# Mouse duodenum metabolites after iron dextran loading and graded total-body irradiation

Mice received intravenous saline or iron dextran, modelling the iron overload seen in chronically transfused patients. They were then given total-body cesium-137 gamma irradiation at 7 to 11 Gy, split into two fractions three hours apart, or were left unirradiated. Duodenum was collected four days later and polar metabolites were profiled by reversed-phase LC-MS in negative ion mode. Doses in this range damage the rapidly dividing intestinal epithelium and the bone marrow.

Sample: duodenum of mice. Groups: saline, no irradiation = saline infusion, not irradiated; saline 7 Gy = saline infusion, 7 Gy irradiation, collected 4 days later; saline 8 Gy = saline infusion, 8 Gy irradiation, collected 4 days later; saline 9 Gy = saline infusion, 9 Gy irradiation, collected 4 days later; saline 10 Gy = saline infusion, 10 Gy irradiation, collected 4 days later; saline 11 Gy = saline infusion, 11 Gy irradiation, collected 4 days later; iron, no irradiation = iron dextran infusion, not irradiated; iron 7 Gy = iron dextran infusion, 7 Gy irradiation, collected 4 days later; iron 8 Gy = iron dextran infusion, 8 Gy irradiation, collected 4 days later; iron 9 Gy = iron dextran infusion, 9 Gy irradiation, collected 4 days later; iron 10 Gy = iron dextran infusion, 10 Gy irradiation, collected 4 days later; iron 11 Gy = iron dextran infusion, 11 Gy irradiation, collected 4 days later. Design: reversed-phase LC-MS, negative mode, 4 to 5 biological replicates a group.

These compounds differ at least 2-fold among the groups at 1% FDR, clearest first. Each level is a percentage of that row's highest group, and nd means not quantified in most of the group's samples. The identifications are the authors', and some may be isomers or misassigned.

| Molecule | saline, no irradiation | saline 7 Gy | saline 8 Gy | saline 9 Gy | saline 10 Gy | saline 11 Gy | iron, no irradiation | iron 7 Gy | iron 8 Gy | iron 9 Gy | iron 10 Gy | iron 11 Gy |
| --- | --- | --- | --- | --- | --- | --- | --- | --- | --- | --- | --- | --- |
| 3-Sulfocatechol | 95 | 62 | 38 | 97 | 100 | 48 | 63 | 39 | 19 | 21 | 48 | 7 |
| Stearidonic acid | 100 | 76 | 41 | 64 | 64 | 36 | 41 | 57 | 19 | 19 | 46 | 24 |
| alpha-Linolenic acid | 100 | 88 | 43 | 56 | 67 | 50 | 49 | 69 | 22 | 20 | 63 | 25 |
| IMP | 35 | 21 | 100 | 59 | 36 | 76 | 70 | 69 | 82 | 54 | 54 | 82 |
| gamma-Glutamyltaurine | 29 | 48 | 39 | 66 | 74 | 58 | 68 | 75 | 65 | 73 | 96 | 100 |
| Glucosamine 1-phosphate | 100 | 42 | 49 | 50 | 53 | 46 | 55 | 44 | 51 | 45 | 45 | 46 |
| EPA | 100 | 71 | 41 | 52 | 64 | 44 | 86 | 49 | 33 | 40 | 61 | 37 |

The dietary omega-3 fatty acids alpha-linolenic acid, stearidonic acid and EPA are highest in unirradiated saline-treated duodenum and generally lower in irradiated and iron-loaded animals. Because these come largely from chow, the pattern may partly reflect reduced food intake or altered gut contents after irradiation rather than tissue metabolism alone. Gamma-glutamyltaurine runs higher in iron-loaded than in saline-treated animals and peaks at the top radiation doses in iron-loaded mice.